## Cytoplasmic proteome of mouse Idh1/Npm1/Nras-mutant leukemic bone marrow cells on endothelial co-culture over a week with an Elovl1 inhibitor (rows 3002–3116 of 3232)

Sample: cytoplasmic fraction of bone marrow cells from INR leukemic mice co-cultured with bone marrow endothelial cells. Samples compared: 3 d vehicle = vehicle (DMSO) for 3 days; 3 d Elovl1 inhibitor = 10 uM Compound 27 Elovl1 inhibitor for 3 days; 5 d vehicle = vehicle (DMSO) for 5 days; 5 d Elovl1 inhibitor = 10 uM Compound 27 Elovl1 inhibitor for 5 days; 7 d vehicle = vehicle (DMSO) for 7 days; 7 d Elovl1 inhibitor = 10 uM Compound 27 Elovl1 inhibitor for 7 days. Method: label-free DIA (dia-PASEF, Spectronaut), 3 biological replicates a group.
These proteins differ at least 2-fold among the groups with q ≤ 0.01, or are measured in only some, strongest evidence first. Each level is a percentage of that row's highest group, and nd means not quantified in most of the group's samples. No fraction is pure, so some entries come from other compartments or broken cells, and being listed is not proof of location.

Pdia6 [Q922R8]: 3 d vehicle = 49, 3 d Elovl1 inhibitor = 79, 5 d vehicle = 74, 5 d Elovl1 inhibitor = 97, 7 d vehicle = 65, 7 d Elovl1 inhibitor = 100; Ergic1 [Q9DC16]: 3 d vehicle = 79, 3 d Elovl1 inhibitor = 100, 5 d vehicle = 47, 5 d Elovl1 inhibitor = 66, 7 d vehicle = 62, 7 d Elovl1 inhibitor = 81; Mrpl48 [Q8JZS9]: 3 d vehicle = 52, 3 d Elovl1 inhibitor = 100, 5 d vehicle = 98, 5 d Elovl1 inhibitor = 87, 7 d vehicle = 40, 7 d Elovl1 inhibitor = 66; Spcs2 [Q9CYN2]: 3 d vehicle = 40, 3 d Elovl1 inhibitor = 87, 5 d vehicle = 45, 5 d Elovl1 inhibitor = 63, 7 d vehicle = 44, 7 d Elovl1 inhibitor = 100; Mrps27 [Q8BK72]: 3 d vehicle = 83, 3 d Elovl1 inhibitor = 100, 5 d vehicle = 94, 5 d Elovl1 inhibitor = 73, 7 d vehicle = 37, 7 d Elovl1 inhibitor = 71; Abhd10 [Q6PE15]: 3 d vehicle = 50, 3 d Elovl1 inhibitor = 77, 5 d vehicle = 100, 5 d Elovl1 inhibitor = 90, 7 d vehicle = 57, 7 d Elovl1 inhibitor = 55; Pced1b [Q8BGX1]: 3 d vehicle = 100, 3 d Elovl1 inhibitor = 83, 5 d vehicle = 88, 5 d Elovl1 inhibitor = 53, 7 d vehicle = 53, 7 d Elovl1 inhibitor = 43; Sting1 [Q3TBT3]: 3 d vehicle = 50, 3 d Elovl1 inhibitor = 100, 5 d vehicle = 47, 5 d Elovl1 inhibitor = 75, 7 d vehicle = 48, 7 d Elovl1 inhibitor = 95; Mllt10 [O54826]: 3 d vehicle = 66, 3 d Elovl1 inhibitor = 77, 5 d vehicle = 58, 5 d Elovl1 inhibitor = 55, 7 d vehicle = 44, 7 d Elovl1 inhibitor = 100; Kiaa2013 [Q91X21]: 3 d vehicle = 45, 3 d Elovl1 inhibitor = 57, 5 d vehicle = 65, 5 d Elovl1 inhibitor = 66, 7 d vehicle = 98, 7 d Elovl1 inhibitor = 100; Brd8 [Q8R3B7]: 3 d vehicle = 99, 3 d Elovl1 inhibitor = 100, 5 d vehicle = 66, 5 d Elovl1 inhibitor = 54, 7 d vehicle = 52, 7 d Elovl1 inhibitor = 50; Pigu [Q8K358]: 3 d vehicle = 62, 3 d Elovl1 inhibitor = 61, 5 d vehicle = 42, 5 d Elovl1 inhibitor = 49, 7 d vehicle = 46, 7 d Elovl1 inhibitor = 100; Dnm3 [Q8BZ98]: 3 d vehicle = 56, 3 d Elovl1 inhibitor = 47, 5 d vehicle = 81, 5 d Elovl1 inhibitor = 77, 7 d vehicle = 94, 7 d Elovl1 inhibitor = 100; Smdt1 [Q9DB10]: 3 d vehicle = 40, 3 d Elovl1 inhibitor = 85, 5 d vehicle = 38, 5 d Elovl1 inhibitor = 54, 7 d vehicle = 44, 7 d Elovl1 inhibitor = 100; Srprb [P47758]: 3 d vehicle = 46, 3 d Elovl1 inhibitor = 100, 5 d vehicle = 44, 5 d Elovl1 inhibitor = 72, 7 d vehicle = 39, 7 d Elovl1 inhibitor = 99; Caap1 [Q8VDY9]: 3 d vehicle = 100, 3 d Elovl1 inhibitor = 99, 5 d vehicle = 51, 5 d Elovl1 inhibitor = 67, 7 d vehicle = 78, 7 d Elovl1 inhibitor = 40; Mrpl23 [O35972]: 3 d vehicle = 65, 3 d Elovl1 inhibitor = 100, 5 d vehicle = 66, 5 d Elovl1 inhibitor = 68, 7 d vehicle = 37, 7 d Elovl1 inhibitor = 92; Sptlc1 [O35704]: 3 d vehicle = 38, 3 d Elovl1 inhibitor = 79, 5 d vehicle = 39, 5 d Elovl1 inhibitor = 60, 7 d vehicle = 41, 7 d Elovl1 inhibitor = 100; Hacd3 [Q8K2C9]: 3 d vehicle = 47, 3 d Elovl1 inhibitor = 100, 5 d vehicle = 38, 5 d Elovl1 inhibitor = 66, 7 d vehicle = 48, 7 d Elovl1 inhibitor = 96; Atp13a1 [Q9EPE9]: 3 d vehicle = 39, 3 d Elovl1 inhibitor = 75, 5 d vehicle = 41, 5 d Elovl1 inhibitor = 63, 7 d vehicle = 39, 7 d Elovl1 inhibitor = 100; Ndufaf5 [A2APY7]: 3 d vehicle = 75, 3 d Elovl1 inhibitor = 95, 5 d vehicle = 100, 5 d Elovl1 inhibitor = 68, 7 d vehicle = 41, 7 d Elovl1 inhibitor = 62; Bad [Q61337]: 3 d vehicle = 55, 3 d Elovl1 inhibitor = 46, 5 d vehicle = 74, 5 d Elovl1 inhibitor = 54, 7 d vehicle = 69, 7 d Elovl1 inhibitor = 100; Tmem33 [Q9CR67]: 3 d vehicle = 51, 3 d Elovl1 inhibitor = 100, 5 d vehicle = 40, 5 d Elovl1 inhibitor = 72, 7 d vehicle = 41, 7 d Elovl1 inhibitor = 91; Bcat2 [O35855]: 3 d vehicle = 67, 3 d Elovl1 inhibitor = 100, 5 d vehicle = 83, 5 d Elovl1 inhibitor = 77, 7 d vehicle = 45, 7 d Elovl1 inhibitor = 82; Znf513 [Q6PD29]: 3 d vehicle = 43, 3 d Elovl1 inhibitor = 37, 5 d vehicle = nd, 5 d Elovl1 inhibitor = 100, 7 d vehicle = nd, 7 d Elovl1 inhibitor = nd; Emc1 [Q8C7X2]: 3 d vehicle = 41, 3 d Elovl1 inhibitor = 100, 5 d vehicle = 41, 5 d Elovl1 inhibitor = 70, 7 d vehicle = 36, 7 d Elovl1 inhibitor = 98.
Ninj1 [O70131]: 3 d vehicle = 38, 3 d Elovl1 inhibitor = 51, 5 d vehicle = 40, 5 d Elovl1 inhibitor = 80, 7 d vehicle = 70, 7 d Elovl1 inhibitor = 100; Zc3h6 [Q8BYK8]: 3 d vehicle = 87, 3 d Elovl1 inhibitor = 65, 5 d vehicle = 100, 5 d Elovl1 inhibitor = 40, 7 d vehicle = 70, 7 d Elovl1 inhibitor = 46; Sptlc2 [P97363]: 3 d vehicle = 38, 3 d Elovl1 inhibitor = 80, 5 d vehicle = 38, 5 d Elovl1 inhibitor = 67, 7 d vehicle = 42, 7 d Elovl1 inhibitor = 100; Znf281 [Q99LI5]: 3 d vehicle = 92, 3 d Elovl1 inhibitor = 100, 5 d vehicle = 74, 5 d Elovl1 inhibitor = 73, 7 d vehicle = 47, 7 d Elovl1 inhibitor = 51; Gba2 [Q69ZF3]: 3 d vehicle = 50, 3 d Elovl1 inhibitor = 57, 5 d vehicle = 67, 5 d Elovl1 inhibitor = 86, 7 d vehicle = 56, 7 d Elovl1 inhibitor = 100; Rfxap [Q8VCG9]: 3 d vehicle = 100, 3 d Elovl1 inhibitor = 94, 5 d vehicle = 84, 5 d Elovl1 inhibitor = 55, 7 d vehicle = 56, 7 d Elovl1 inhibitor = 37; Pltp [P55065]: 3 d vehicle = 48, 3 d Elovl1 inhibitor = 44, 5 d vehicle = 60, 5 d Elovl1 inhibitor = 88, 7 d vehicle = 73, 7 d Elovl1 inhibitor = 100; Trim8 [Q99PJ2]: 3 d vehicle = 100, 3 d Elovl1 inhibitor = 75, 5 d vehicle = 72, 5 d Elovl1 inhibitor = 52, 7 d vehicle = 43, 7 d Elovl1 inhibitor = nd; Gpatch2l [Q6PE65]: 3 d vehicle = 100, 3 d Elovl1 inhibitor = 86, 5 d vehicle = 87, 5 d Elovl1 inhibitor = 72, 7 d vehicle = 76, 7 d Elovl1 inhibitor = 45; Lmf2 [Q8C3X8]: 3 d vehicle = 37, 3 d Elovl1 inhibitor = 64, 5 d vehicle = 38, 5 d Elovl1 inhibitor = 62, 7 d vehicle = 40, 7 d Elovl1 inhibitor = 100; Txn [P10639]: 3 d vehicle = 53, 3 d Elovl1 inhibitor = 42, 5 d vehicle = 70, 5 d Elovl1 inhibitor = 65, 7 d vehicle = 75, 7 d Elovl1 inhibitor = 100; Aldh6a1 [Q9EQ20]: 3 d vehicle = 79, 3 d Elovl1 inhibitor = 100, 5 d vehicle = 55, 5 d Elovl1 inhibitor = 59, 7 d vehicle = 42, 7 d Elovl1 inhibitor = 77; Mgst3 [Q9CPU4]: 3 d vehicle = 39, 3 d Elovl1 inhibitor = 91, 5 d vehicle = 41, 5 d Elovl1 inhibitor = 48, 7 d vehicle = 45, 7 d Elovl1 inhibitor = 100; Smn1 [P97801]: 3 d vehicle = 100, 3 d Elovl1 inhibitor = 74, 5 d vehicle = 97, 5 d Elovl1 inhibitor = 71, 7 d vehicle = 72, 7 d Elovl1 inhibitor = 44; Fpgs [P48760]: 3 d vehicle = 77, 3 d Elovl1 inhibitor = 100, 5 d vehicle = 57, 5 d Elovl1 inhibitor = 51, 7 d vehicle = 41, 7 d Elovl1 inhibitor = 43; Pin4 [Q9CWW6]: 3 d vehicle = 66, 3 d Elovl1 inhibitor = 49, 5 d vehicle = 76, 5 d Elovl1 inhibitor = 64, 7 d vehicle = 100, 7 d Elovl1 inhibitor = 64; Camk1d [Q8BW96]: 3 d vehicle = 46, 3 d Elovl1 inhibitor = 47, 5 d vehicle = 53, 5 d Elovl1 inhibitor = 76, 7 d vehicle = 77, 7 d Elovl1 inhibitor = 100; Hid1 [Q8R1F6]: 3 d vehicle = 49, 3 d Elovl1 inhibitor = 53, 5 d vehicle = 75, 5 d Elovl1 inhibitor = 100, 7 d vehicle = 48, 7 d Elovl1 inhibitor = 61; Tedc2 [Q6GQV0]: 3 d vehicle = 97, 3 d Elovl1 inhibitor = 100, 5 d vehicle = 71, 5 d Elovl1 inhibitor = 56, 7 d vehicle = 49, 7 d Elovl1 inhibitor = nd; Vars2 [Q3U2A8]: 3 d vehicle = 84, 3 d Elovl1 inhibitor = 79, 5 d vehicle = 100, 5 d Elovl1 inhibitor = 61, 7 d vehicle = 45, 7 d Elovl1 inhibitor = 55; Aldh1l2 [Q8K009]: 3 d vehicle = 54, 3 d Elovl1 inhibitor = 50, 5 d vehicle = 100, 5 d Elovl1 inhibitor = 61, 7 d vehicle = 70, 7 d Elovl1 inhibitor = 85; Mtbp [Q8BJS8]: 3 d vehicle = 100, 3 d Elovl1 inhibitor = 84, 5 d vehicle = 70, 5 d Elovl1 inhibitor = 62, 7 d vehicle = 44, 7 d Elovl1 inhibitor = nd; Letm1 [Q9Z2I0]: 3 d vehicle = 37, 3 d Elovl1 inhibitor = 89, 5 d vehicle = 41, 5 d Elovl1 inhibitor = 59, 7 d vehicle = 42, 7 d Elovl1 inhibitor = 100; Grk3 [Q3UYH7]: 3 d vehicle = 100, 3 d Elovl1 inhibitor = 66, 5 d vehicle = 68, 5 d Elovl1 inhibitor = 45, 7 d vehicle = 57, 7 d Elovl1 inhibitor = 42; Slc39a7 [Q31125]: 3 d vehicle = 43, 3 d Elovl1 inhibitor = 66, 5 d vehicle = 47, 5 d Elovl1 inhibitor = 69, 7 d vehicle = 65, 7 d Elovl1 inhibitor = 100; Ndufs5 [Q99LY9]: 3 d vehicle = 39, 3 d Elovl1 inhibitor = 100, 5 d vehicle = 39, 5 d Elovl1 inhibitor = 62, 7 d vehicle = 38, 7 d Elovl1 inhibitor = 84.
Sdha [Q8K2B3]: 3 d vehicle = 68, 3 d Elovl1 inhibitor = 98, 5 d vehicle = 92, 5 d Elovl1 inhibitor = 76, 7 d vehicle = 37, 7 d Elovl1 inhibitor = 100; Rnf115 [Q9D0C1]: 3 d vehicle = 40, 3 d Elovl1 inhibitor = 51, 5 d vehicle = 48, 5 d Elovl1 inhibitor = 88, 7 d vehicle = 100, 7 d Elovl1 inhibitor = 91; Tmx4 [Q8C0L0]: 3 d vehicle = 38, 3 d Elovl1 inhibitor = 70, 5 d vehicle = 48, 5 d Elovl1 inhibitor = 68, 7 d vehicle = 46, 7 d Elovl1 inhibitor = 100; Asb3 [Q9WV72]: 3 d vehicle = 88, 3 d Elovl1 inhibitor = 100, 5 d vehicle = 89, 5 d Elovl1 inhibitor = 71, 7 d vehicle = 72, 7 d Elovl1 inhibitor = 42; Clcn7 [O70496]: 3 d vehicle = 41, 3 d Elovl1 inhibitor = 62, 5 d vehicle = 41, 5 d Elovl1 inhibitor = 53, 7 d vehicle = 77, 7 d Elovl1 inhibitor = 100; Slc25a22 [Q9D6M3]: 3 d vehicle = 42, 3 d Elovl1 inhibitor = 41, 5 d vehicle = 54, 5 d Elovl1 inhibitor = 82, 7 d vehicle = nd, 7 d Elovl1 inhibitor = 100; Tmem106a [Q8VC04]: 3 d vehicle = 56, 3 d Elovl1 inhibitor = 50, 5 d vehicle = 48, 5 d Elovl1 inhibitor = 71, 7 d vehicle = 51, 7 d Elovl1 inhibitor = 100; Hsd17b12 [O70503]: 3 d vehicle = 46, 3 d Elovl1 inhibitor = 95, 5 d vehicle = 43, 5 d Elovl1 inhibitor = 71, 7 d vehicle = 39, 7 d Elovl1 inhibitor = 100; Naprt [Q8CC86]: 3 d vehicle = 44, 3 d Elovl1 inhibitor = 51, 5 d vehicle = 67, 5 d Elovl1 inhibitor = 67, 7 d vehicle = 100, 7 d Elovl1 inhibitor = 70; Mettl9 [Q9EPL4]: 3 d vehicle = 49, 3 d Elovl1 inhibitor = 63, 5 d vehicle = 58, 5 d Elovl1 inhibitor = 61, 7 d vehicle = 71, 7 d Elovl1 inhibitor = 100; Galnt7 [Q80VA0]: 3 d vehicle = 44, 3 d Elovl1 inhibitor = 57, 5 d vehicle = 56, 5 d Elovl1 inhibitor = 78, 7 d vehicle = 54, 7 d Elovl1 inhibitor = 100; Pbxip1 [Q3TVI8]: 3 d vehicle = 58, 3 d Elovl1 inhibitor = 67, 5 d vehicle = 46, 5 d Elovl1 inhibitor = 74, 7 d vehicle = 54, 7 d Elovl1 inhibitor = 100; Timm10 [P62073]: 3 d vehicle = 48, 3 d Elovl1 inhibitor = 76, 5 d vehicle = 40, 5 d Elovl1 inhibitor = 59, 7 d vehicle = 52, 7 d Elovl1 inhibitor = 100; Mdm2 [P23804]: 3 d vehicle = 87, 3 d Elovl1 inhibitor = 100, 5 d vehicle = 73, 5 d Elovl1 inhibitor = 94, 7 d vehicle = 44, 7 d Elovl1 inhibitor = 63; Gfm2 [Q8R2Q4]: 3 d vehicle = 57, 3 d Elovl1 inhibitor = 90, 5 d vehicle = 60, 5 d Elovl1 inhibitor = 56, 7 d vehicle = 38, 7 d Elovl1 inhibitor = 100; Maip1 [Q8BHE8]: 3 d vehicle = 41, 3 d Elovl1 inhibitor = 63, 5 d vehicle = 38, 5 d Elovl1 inhibitor = 58, 7 d vehicle = 38, 7 d Elovl1 inhibitor = 100; Med6 [Q921D4]: 3 d vehicle = 100, 3 d Elovl1 inhibitor = 89, 5 d vehicle = 89, 5 d Elovl1 inhibitor = 73, 7 d vehicle = 60, 7 d Elovl1 inhibitor = 40; Vma12 [Q5SYH2]: 3 d vehicle = 62, 3 d Elovl1 inhibitor = 95, 5 d vehicle = 41, 5 d Elovl1 inhibitor = 85, 7 d vehicle = 64, 7 d Elovl1 inhibitor = 100; Mnt [O08789]: 3 d vehicle = 88, 3 d Elovl1 inhibitor = 100, 5 d vehicle = 62, 5 d Elovl1 inhibitor = 44, 7 d vehicle = 39, 7 d Elovl1 inhibitor = 49; Nacc2 [Q9DCM7]: 3 d vehicle = 100, 3 d Elovl1 inhibitor = 89, 5 d vehicle = 71, 5 d Elovl1 inhibitor = 52, 7 d vehicle = 49, 7 d Elovl1 inhibitor = nd; Gfm1 [Q8K0D5]: 3 d vehicle = 68, 3 d Elovl1 inhibitor = 100, 5 d vehicle = 68, 5 d Elovl1 inhibitor = 47, 7 d vehicle = 39, 7 d Elovl1 inhibitor = 64; Polr2f [P61219]: 3 d vehicle = 100, 3 d Elovl1 inhibitor = 66, 5 d vehicle = 67, 5 d Elovl1 inhibitor = 49, 7 d vehicle = 58, 7 d Elovl1 inhibitor = 72; Ankrd54 [Q91WK7]: 3 d vehicle = 100, 3 d Elovl1 inhibitor = 59, 5 d vehicle = 68, 5 d Elovl1 inhibitor = 63, 7 d vehicle = 46, 7 d Elovl1 inhibitor = 41; Sppl2a [Q9JJF9]: 3 d vehicle = 49, 3 d Elovl1 inhibitor = 62, 5 d vehicle = 58, 5 d Elovl1 inhibitor = 96, 7 d vehicle = 63, 7 d Elovl1 inhibitor = 100; Dhx33 [Q80VY9]: 3 d vehicle = 81, 3 d Elovl1 inhibitor = 100, 5 d vehicle = 49, 5 d Elovl1 inhibitor = 58, 7 d vehicle = 47, 7 d Elovl1 inhibitor = 54; Itpr3 [P70227]: 3 d vehicle = 54, 3 d Elovl1 inhibitor = 100, 5 d vehicle = 42, 5 d Elovl1 inhibitor = 63, 7 d vehicle = 38, 7 d Elovl1 inhibitor = 92.
Pakap [O54931]: 3 d vehicle = 57, 3 d Elovl1 inhibitor = 73, 5 d vehicle = 46, 5 d Elovl1 inhibitor = 87, 7 d vehicle = 59, 7 d Elovl1 inhibitor = 100; Mipep [A6H611]: 3 d vehicle = 88, 3 d Elovl1 inhibitor = 100, 5 d vehicle = 91, 5 d Elovl1 inhibitor = 63, 7 d vehicle = 47, 7 d Elovl1 inhibitor = 68; Rcn1 [Q05186]: 3 d vehicle = 71, 3 d Elovl1 inhibitor = 100, 5 d vehicle = 83, 5 d Elovl1 inhibitor = 91, 7 d vehicle = 48, 7 d Elovl1 inhibitor = 62; Dhrsx [Q8VBZ0]: 3 d vehicle = 45, 3 d Elovl1 inhibitor = 51, 5 d vehicle = 43, 5 d Elovl1 inhibitor = 64, 7 d vehicle = 66, 7 d Elovl1 inhibitor = 100; Aup1 [P70295]: 3 d vehicle = 39, 3 d Elovl1 inhibitor = 58, 5 d vehicle = 40, 5 d Elovl1 inhibitor = 56, 7 d vehicle = 49, 7 d Elovl1 inhibitor = 100; Dnajc3 [Q91YW3]: 3 d vehicle = 46, 3 d Elovl1 inhibitor = 75, 5 d vehicle = 58, 5 d Elovl1 inhibitor = 84, 7 d vehicle = 51, 7 d Elovl1 inhibitor = 100; Med29 [Q9DB91]: 3 d vehicle = 79, 3 d Elovl1 inhibitor = 100, 5 d vehicle = 77, 5 d Elovl1 inhibitor = 58, 7 d vehicle = 68, 7 d Elovl1 inhibitor = 47; Hspb1 [P14602]: 3 d vehicle = 40, 3 d Elovl1 inhibitor = 37, 5 d vehicle = 100, 5 d Elovl1 inhibitor = 71, 7 d vehicle = 48, 7 d Elovl1 inhibitor = 68; Mthfd1l [Q3V3R1]: 3 d vehicle = 51, 3 d Elovl1 inhibitor = 96, 5 d vehicle = 52, 5 d Elovl1 inhibitor = 60, 7 d vehicle = 39, 7 d Elovl1 inhibitor = 100; Daglb [Q91WC9]: 3 d vehicle = 72, 3 d Elovl1 inhibitor = 43, 5 d vehicle = 66, 5 d Elovl1 inhibitor = 45, 7 d vehicle = 100, 7 d Elovl1 inhibitor = 66; Pecam1 [Q08481]: 3 d vehicle = 57, 3 d Elovl1 inhibitor = 93, 5 d vehicle = 56, 5 d Elovl1 inhibitor = 100, 7 d vehicle = 46, 7 d Elovl1 inhibitor = 91; Rufy4 [Q3TYX8]: 3 d vehicle = 72, 3 d Elovl1 inhibitor = 38, 5 d vehicle = 93, 5 d Elovl1 inhibitor = nd, 7 d vehicle = 100, 7 d Elovl1 inhibitor = nd; Lcorl [Q3U285]: 3 d vehicle = 80, 3 d Elovl1 inhibitor = 67, 5 d vehicle = 100, 5 d Elovl1 inhibitor = 48, 7 d vehicle = 49, 7 d Elovl1 inhibitor = 41; Ift122 [Q6NWV3]: 3 d vehicle = 64, 3 d Elovl1 inhibitor = 49, 5 d vehicle = 63, 5 d Elovl1 inhibitor = 80, 7 d vehicle = 81, 7 d Elovl1 inhibitor = 100; Cers2 [Q924Z4]: 3 d vehicle = 51, 3 d Elovl1 inhibitor = 98, 5 d vehicle = 44, 5 d Elovl1 inhibitor = 82, 7 d vehicle = 42, 7 d Elovl1 inhibitor = 100; Rflnb [Q5SVD0]: 3 d vehicle = 47, 3 d Elovl1 inhibitor = 57, 5 d vehicle = 63, 5 d Elovl1 inhibitor = 83, 7 d vehicle = 61, 7 d Elovl1 inhibitor = 100; Gpr84 [Q8CIM5]: 3 d vehicle = nd, 3 d Elovl1 inhibitor = 43, 5 d vehicle = nd, 5 d Elovl1 inhibitor = 91, 7 d vehicle = 98, 7 d Elovl1 inhibitor = 100; Cenpx [Q8C4X1]: 3 d vehicle = 100, 3 d Elovl1 inhibitor = 72, 5 d vehicle = 65, 5 d Elovl1 inhibitor = 57, 7 d vehicle = 49, 7 d Elovl1 inhibitor = 44; Vegfa [Q00731]: 3 d vehicle = nd, 3 d Elovl1 inhibitor = 49, 5 d vehicle = 49, 5 d Elovl1 inhibitor = 100, 7 d vehicle = 72, 7 d Elovl1 inhibitor = 80; Mgst1 [Q91VS7]: 3 d vehicle = 48, 3 d Elovl1 inhibitor = 50, 5 d vehicle = 55, 5 d Elovl1 inhibitor = 45, 7 d vehicle = 80, 7 d Elovl1 inhibitor = 100; Hmox2 [O70252]: 3 d vehicle = 60, 3 d Elovl1 inhibitor = 91, 5 d vehicle = 48, 5 d Elovl1 inhibitor = 86, 7 d vehicle = 52, 7 d Elovl1 inhibitor = 100; Nutf2 [P61971]: 3 d vehicle = 62, 3 d Elovl1 inhibitor = 39, 5 d vehicle = 90, 5 d Elovl1 inhibitor = 100, 7 d vehicle = 91, 7 d Elovl1 inhibitor = 100; Hdhd5 [Q91WM2]: 3 d vehicle = 60, 3 d Elovl1 inhibitor = 74, 5 d vehicle = 100, 5 d Elovl1 inhibitor = 80, 7 d vehicle = 44, 7 d Elovl1 inhibitor = 70; Ptgr3 [Q8BGC4]: 3 d vehicle = 76, 3 d Elovl1 inhibitor = 100, 5 d vehicle = 76, 5 d Elovl1 inhibitor = 59, 7 d vehicle = 48, 7 d Elovl1 inhibitor = 71; Bap1 [Q99PU7]: 3 d vehicle = 100, 3 d Elovl1 inhibitor = 75, 5 d vehicle = 88, 5 d Elovl1 inhibitor = 51, 7 d vehicle = 71, 7 d Elovl1 inhibitor = 48; Atxn7l3 [A2AWT3]: 3 d vehicle = 100, 3 d Elovl1 inhibitor = 91, 5 d vehicle = 98, 5 d Elovl1 inhibitor = 72, 7 d vehicle = 39, 7 d Elovl1 inhibitor = nd.
Bcl2l14 [Q9CPT0]: 3 d vehicle = 100, 3 d Elovl1 inhibitor = 72, 5 d vehicle = 86, 5 d Elovl1 inhibitor = 45, 7 d vehicle = 66, 7 d Elovl1 inhibitor = 48; Gnptg [Q6S5C2]: 3 d vehicle = 55, 3 d Elovl1 inhibitor = 62, 5 d vehicle = 42, 5 d Elovl1 inhibitor = 63, 7 d vehicle = 78, 7 d Elovl1 inhibitor = 100; Dhrs3 [O88876]: 3 d vehicle = 45, 3 d Elovl1 inhibitor = 54, 5 d vehicle = 62, 5 d Elovl1 inhibitor = 71, 7 d vehicle = 70, 7 d Elovl1 inhibitor = 100; Tspan9 [Q8BJU2]: 3 d vehicle = 52, 3 d Elovl1 inhibitor = 79, 5 d vehicle = 59, 5 d Elovl1 inhibitor = 100, 7 d vehicle = 43, 7 d Elovl1 inhibitor = 92; Tmem115 [Q9WUH1]: 3 d vehicle = 39, 3 d Elovl1 inhibitor = 62, 5 d vehicle = 45, 5 d Elovl1 inhibitor = 55, 7 d vehicle = 55, 7 d Elovl1 inhibitor = 100; Itprip [Q3TNL8]: 3 d vehicle = 52, 3 d Elovl1 inhibitor = 59, 5 d vehicle = 58, 5 d Elovl1 inhibitor = 67, 7 d vehicle = 39, 7 d Elovl1 inhibitor = 100; Tesk2 [Q8VCT9]: 3 d vehicle = 59, 3 d Elovl1 inhibitor = 51, 5 d vehicle = 86, 5 d Elovl1 inhibitor = 65, 7 d vehicle = 100, 7 d Elovl1 inhibitor = 49; Alg2 [Q9DBE8]: 3 d vehicle = 58, 3 d Elovl1 inhibitor = 83, 5 d vehicle = 45, 5 d Elovl1 inhibitor = 69, 7 d vehicle = 47, 7 d Elovl1 inhibitor = 100; Rdh14 [Q9ERI6]: 3 d vehicle = 42, 3 d Elovl1 inhibitor = 62, 5 d vehicle = 50, 5 d Elovl1 inhibitor = 74, 7 d vehicle = 67, 7 d Elovl1 inhibitor = 100; Kctd3 [Q8BFX3]: 3 d vehicle = 97, 3 d Elovl1 inhibitor = 100, 5 d vehicle = 73, 5 d Elovl1 inhibitor = 77, 7 d vehicle = 50, 7 d Elovl1 inhibitor = 49; Aaas [P58742]: 3 d vehicle = 56, 3 d Elovl1 inhibitor = 100, 5 d vehicle = 45, 5 d Elovl1 inhibitor = 51, 7 d vehicle = 39, 7 d Elovl1 inhibitor = 75.